Title: Protein levels across three human head and neck squamous cell carcinoma cell lines differing in radiation sensitivity

Whole-cell protein extracts from three human head and neck squamous cell carcinoma lines were compared under ordinary growth conditions. SCC61, from a tongue tumour, is radiosensitive. JSQ3, from a nasal vestibule tumour, and SQ20B, from a laryngeal tumour, are radioresistant. The study asked whether radioresistance goes with differences in the mevalonate pathway, which makes cholesterol and the isoprenoid groups used to prenylate proteins and is the target of statin drugs.

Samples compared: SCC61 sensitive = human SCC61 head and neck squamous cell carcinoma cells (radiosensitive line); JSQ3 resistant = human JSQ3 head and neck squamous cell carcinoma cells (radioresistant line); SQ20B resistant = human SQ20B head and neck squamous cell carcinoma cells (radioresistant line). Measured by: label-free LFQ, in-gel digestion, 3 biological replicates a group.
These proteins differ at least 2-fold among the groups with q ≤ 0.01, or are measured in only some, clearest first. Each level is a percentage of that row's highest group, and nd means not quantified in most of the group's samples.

{"gene name": "NSUN2", "accession": "Q08J23", "protein": "RNA cytosine C(5)-methyltransferase NSUN2", "SCC61 sensitive": 100, "JSQ3 resistant": "<1", "SQ20B resistant": 41}
{"gene name": "PRDX2", "accession": "P32119", "protein": "Peroxiredoxin-2", "SCC61 sensitive": 85, "JSQ3 resistant": "<1", "SQ20B resistant": 100}
{"gene name": "EPPK1", "accession": "A0A075B730", "protein": "Epiplakin", "SCC61 sensitive": 49, "JSQ3 resistant": 100, "SQ20B resistant": "<1"}
{"gene name": "SERPINB2", "accession": "P05120", "protein": "Plasminogen activator inhibitor 2", "SCC61 sensitive": 100, "JSQ3 resistant": "<1", "SQ20B resistant": "<1"}
{"gene name": "HLA-B", "accession": "P01889", "protein": "HLA class I histocompatibility antigen, B alpha chain", "SCC61 sensitive": 100, "JSQ3 resistant": "<1", "SQ20B resistant": "nd"}
{"gene name": "TGM2", "accession": "P21980", "protein": "Protein-glutamine gamma-glutamyltransferase 2", "SCC61 sensitive": 100, "JSQ3 resistant": 1, "SQ20B resistant": 3}
{"gene name": "IGFBP3", "accession": "A6XND1", "protein": "Insulin-like growth factor-binding protein 3", "SCC61 sensitive": 100, "JSQ3 resistant": 3, "SQ20B resistant": 2}
{"gene name": "SNCG", "accession": "O76070", "protein": "Gamma-synuclein", "SCC61 sensitive": 3, "JSQ3 resistant": 100, "SQ20B resistant": 63}
{"gene name": "KCTD12", "accession": "Q96CX2", "protein": "BTB/POZ domain-containing protein KCTD12", "SCC61 sensitive": 20, "JSQ3 resistant": 3, "SQ20B resistant": 100}
{"gene name": "FAM83H", "accession": "Q6ZRV2", "protein": "Protein FAM83H", "SCC61 sensitive": 100, "JSQ3 resistant": 3, "SQ20B resistant": 3}
{"gene name": "LAMB3", "accession": "Q13751", "protein": "Laminin subunit beta-3", "SCC61 sensitive": 100, "JSQ3 resistant": 22, "SQ20B resistant": 3}
{"gene name": "LRPAP1", "accession": "P30533", "protein": "Alpha-2-macroglobulin receptor-associated protein", "SCC61 sensitive": 100, "JSQ3 resistant": 18, "SQ20B resistant": 4}
{"gene name": "PHGDH", "accession": "O43175", "protein": "D-3-phosphoglycerate dehydrogenase", "SCC61 sensitive": 7, "JSQ3 resistant": 14, "SQ20B resistant": 100}
{"gene name": "HLA-C", "accession": "P10321", "protein": "HLA class I histocompatibility antigen, C alpha chain", "SCC61 sensitive": 100, "JSQ3 resistant": 4, "SQ20B resistant": 8}
{"gene name": "MKI67", "accession": "A0A087WV66", "protein": "Antigen KI-67", "SCC61 sensitive": 5, "JSQ3 resistant": 100, "SQ20B resistant": 46}
{"gene name": "ALDH1A3", "accession": "P47895", "protein": "Retinaldehyde dehydrogenase 3", "SCC61 sensitive": 100, "JSQ3 resistant": 78, "SQ20B resistant": 9}
{"gene name": "EPB41L1", "accession": "Q9H4G0", "protein": "Band 4.1-like protein 1", "SCC61 sensitive": 100, "JSQ3 resistant": 15, "SQ20B resistant": 5}
{"gene name": "HLA-A", "accession": "P04439", "protein": "HLA class I histocompatibility antigen, A alpha chain", "SCC61 sensitive": 100, "JSQ3 resistant": 9, "SQ20B resistant": 8}
{"gene name": "EGFR", "accession": "P00533", "protein": "Epidermal growth factor receptor", "SCC61 sensitive": 23, "JSQ3 resistant": 10, "SQ20B resistant": 100}
{"gene name": "SERPINE1", "accession": "P05121", "protein": "Plasminogen activator inhibitor 1", "SCC61 sensitive": 100, "JSQ3 resistant": 11, "SQ20B resistant": "nd"}
{"gene name": "UBA52", "accession": "P62987", "protein": "Ubiquitin-ribosomal protein eL40 fusion protein", "SCC61 sensitive": 100, "JSQ3 resistant": 18, "SQ20B resistant": 7}
{"gene name": "CD109", "accession": "Q6YHK3", "protein": "CD109 antigen", "SCC61 sensitive": 100, "JSQ3 resistant": 49, "SQ20B resistant": 9}
{"gene name": "CKB", "accession": "P12277", "protein": "Creatine kinase B-type", "SCC61 sensitive": 9, "JSQ3 resistant": 78, "SQ20B resistant": 100}
{"gene name": "TUBB3", "accession": "Q13509", "protein": "Tubulin beta-3 chain", "SCC61 sensitive": 8, "JSQ3 resistant": 100, "SQ20B resistant": 42}
{"gene name": "MYBBP1A", "accession": "Q9BQG0", "protein": "Myb-binding protein 1A", "SCC61 sensitive": 13, "JSQ3 resistant": 90, "SQ20B resistant": 100}
{"gene name": "ARF1", "accession": "P84077", "protein": "ADP-ribosylation factor 1", "SCC61 sensitive": 12, "JSQ3 resistant": 100, "SQ20B resistant": 56}
{"gene name": "TCOF1", "accession": "Q13428", "protein": "Treacle protein", "SCC61 sensitive": 17, "JSQ3 resistant": 72, "SQ20B resistant": 100}
{"gene name": "USP14", "accession": "P54578", "protein": "Ubiquitin carboxyl-terminal hydrolase 14", "SCC61 sensitive": 12, "JSQ3 resistant": 76, "SQ20B resistant": 100}
{"gene name": "UFD1", "accession": "Q92890", "protein": "Ubiquitin recognition factor in ER-associated degradation protein 1", "SCC61 sensitive": 100, "JSQ3 resistant": 31, "SQ20B resistant": 17}
{"gene name": "PTGES", "accession": "O14684", "protein": "Prostaglandin E synthase", "SCC61 sensitive": 100, "JSQ3 resistant": 30, "SQ20B resistant": 12}
{"gene name": "HSPB1", "accession": "P04792", "protein": "Heat shock protein beta-1", "SCC61 sensitive": 17, "JSQ3 resistant": 100, "SQ20B resistant": 25}
{"gene name": "RNASEH2C", "accession": "H0YEF3", "protein": "Ribonuclease H2 subunit C", "SCC61 sensitive": 13, "JSQ3 resistant": 17, "SQ20B resistant": 100}
{"gene name": "SSBP1", "accession": "Q04837", "protein": "Single-stranded DNA-binding protein, mitochondrial", "SCC61 sensitive": 15, "JSQ3 resistant": 100, "SQ20B resistant": 79}
{"gene name": "BOP1", "accession": "Q14137", "protein": "Ribosome biogenesis protein BOP1", "SCC61 sensitive": 17, "JSQ3 resistant": 100, "SQ20B resistant": 16}
{"gene name": "SARS", "accession": "Q5T5C7", "protein": "Serine--tRNA ligase, cytoplasmic", "SCC61 sensitive": 16, "JSQ3 resistant": 20, "SQ20B resistant": 100}
{"gene name": "AHCY", "accession": "P23526", "protein": "Adenosylhomocysteinase", "SCC61 sensitive": 100, "JSQ3 resistant": 43, "SQ20B resistant": 17}
{"gene name": "EPS8L2", "accession": "Q9H6S3", "protein": "Epidermal growth factor receptor kinase substrate 8-like protein 2", "SCC61 sensitive": 100, "JSQ3 resistant": 20, "SQ20B resistant": 70}
{"gene name": "FABP5", "accession": "Q01469", "protein": "Fatty acid-binding protein 5", "SCC61 sensitive": 15, "JSQ3 resistant": 100, "SQ20B resistant": 29}
{"gene name": "SCYL2", "accession": "F8VSC5", "protein": "SCY1-like protein 2", "SCC61 sensitive": 100, "JSQ3 resistant": 21, "SQ20B resistant": 15}
{"gene name": "DLST", "accession": "P36957", "protein": "Dihydrolipoyllysine-residue succinyltransferase component of 2-oxoglutarate dehydrogenase complex, mitochondrial", "SCC61 sensitive": 20, "JSQ3 resistant": 56, "SQ20B resistant": 100}
{"gene name": "PGM2", "accession": "Q96G03", "protein": "Phosphopentomutase", "SCC61 sensitive": 17, "JSQ3 resistant": 43, "SQ20B resistant": 100}
{"gene name": "UCHL3", "accession": "P15374", "protein": "Ubiquitin carboxyl-terminal hydrolase isozyme L3", "SCC61 sensitive": 20, "JSQ3 resistant": 28, "SQ20B resistant": 100}
{"gene name": "NTMT1", "accession": "Q9BV86", "protein": "N-terminal Xaa-Pro-Lys N-methyltransferase 1", "SCC61 sensitive": 19, "JSQ3 resistant": 18, "SQ20B resistant": 100}
{"gene name": "GFUS", "accession": "Q13630", "protein": "GDP-L-fucose synthase", "SCC61 sensitive": 100, "JSQ3 resistant": 89, "SQ20B resistant": 23}
{"gene name": "NSFL1C", "accession": "Q9UNZ2", "protein": "NSFL1 cofactor p47", "SCC61 sensitive": 100, "JSQ3 resistant": 27, "SQ20B resistant": 22}
{"gene name": "NPM3", "accession": "O75607", "protein": "Nucleoplasmin-3", "SCC61 sensitive": 20, "JSQ3 resistant": 100, "SQ20B resistant": 89}
{"gene name": "SH3KBP1", "accession": "Q5JPT2", "protein": "SH3 domain-containing kinase-binding protein 1", "SCC61 sensitive": 100, "JSQ3 resistant": 55, "SQ20B resistant": 19}
{"gene name": "GPX1", "accession": "A0A087WUQ6", "protein": "Glutathione peroxidase 1", "SCC61 sensitive": 64, "JSQ3 resistant": 21, "SQ20B resistant": 100}
{"gene name": "FKBP2", "accession": "P26885", "protein": "Peptidyl-prolyl cis-trans isomerase FKBP2", "SCC61 sensitive": 24, "JSQ3 resistant": 69, "SQ20B resistant": 100}
{"gene name": "HNRNPUL2", "accession": "Q1KMD3", "protein": "Heterogeneous nuclear ribonucleoprotein U-like protein 2", "SCC61 sensitive": 21, "JSQ3 resistant": 88, "SQ20B resistant": 100}
{"gene name": "NIBAN2", "accession": "Q96TA1", "protein": "Protein Niban 2", "SCC61 sensitive": 100, "JSQ3 resistant": 25, "SQ20B resistant": 93}
{"gene name": "PPP1R7", "accession": "Q15435", "protein": "Protein phosphatase 1 regulatory subunit 7", "SCC61 sensitive": 100, "JSQ3 resistant": 22, "SQ20B resistant": 43}
{"gene name": "CCT2", "accession": "P78371", "protein": "T-complex protein 1 subunit beta", "SCC61 sensitive": 22, "JSQ3 resistant": 38, "SQ20B resistant": 100}
{"gene name": "BAG2", "accession": "O95816", "protein": "BAG family molecular chaperone regulator 2", "SCC61 sensitive": 23, "JSQ3 resistant": 100, "SQ20B resistant": 32}
{"gene name": "PLEC", "accession": "Q15149", "protein": "Plectin", "SCC61 sensitive": 100, "JSQ3 resistant": 76, "SQ20B resistant": 24}
{"gene name": "TRIP13", "accession": "Q15645", "protein": "Pachytene checkpoint protein 2 homolog", "SCC61 sensitive": 100, "JSQ3 resistant": 35, "SQ20B resistant": 25}
{"gene name": "FN3KRP", "accession": "Q9HA64", "protein": "Ketosamine-3-kinase", "SCC61 sensitive": 50, "JSQ3 resistant": 100, "SQ20B resistant": 24}
{"gene name": "ALDOA", "accession": "P04075", "protein": "Fructose-bisphosphate aldolase A", "SCC61 sensitive": 100, "JSQ3 resistant": 46, "SQ20B resistant": 29}
{"gene name": "NOP58", "accession": "Q9Y2X3", "protein": "Nucleolar protein 58", "SCC61 sensitive": 25, "JSQ3 resistant": 99, "SQ20B resistant": 100}
{"gene name": "TJP2", "accession": "Q9UDY2", "protein": "Tight junction protein 2", "SCC61 sensitive": 100, "JSQ3 resistant": 27, "SQ20B resistant": 91}
{"gene name": "GCLM", "accession": "P48507", "protein": "Glutamate--cysteine ligase regulatory subunit", "SCC61 sensitive": 27, "JSQ3 resistant": 58, "SQ20B resistant": 100}
{"gene name": "CAND1", "accession": "Q86VP6", "protein": "Cullin-associated NEDD8-dissociated protein 1", "SCC61 sensitive": 100, "JSQ3 resistant": 97, "SQ20B resistant": 32}
{"gene name": "TPR", "accession": "P12270", "protein": "Nucleoprotein TPR", "SCC61 sensitive": 31, "JSQ3 resistant": 100, "SQ20B resistant": 83}
{"gene name": "KHDRBS1", "accession": "Q07666", "protein": "KH domain-containing, RNA-binding, signal transduction-associated protein 1", "SCC61 sensitive": 29, "JSQ3 resistant": 92, "SQ20B resistant": 100}
{"gene name": "BLMH", "accession": "K7ESE8", "protein": "Bleomycin hydrolase", "SCC61 sensitive": 35, "JSQ3 resistant": "nd", "SQ20B resistant": 100}
{"gene name": "VAPA", "accession": "Q9P0L0", "protein": "Vesicle-associated membrane protein-associated protein A", "SCC61 sensitive": 33, "JSQ3 resistant": 80, "SQ20B resistant": 100}

The radiosensitive SCC61 line stands out with high HLA class I chains (HLA-A, -B and -C), the serpins SERPINB2 and SERPINE1, TGM2, IGFBP3 and laminin beta-3, while HLA-B was not detected in SQ20B. Both radioresistant lines have more gamma-synuclein, Ki-67, beta-III tubulin and nucleolar proteins such as MYBBP1A, TCOF1 and NOP58, and EGFR peaks in SQ20B. These are separate cell lines from different patients, so not every difference need relate to radiation response.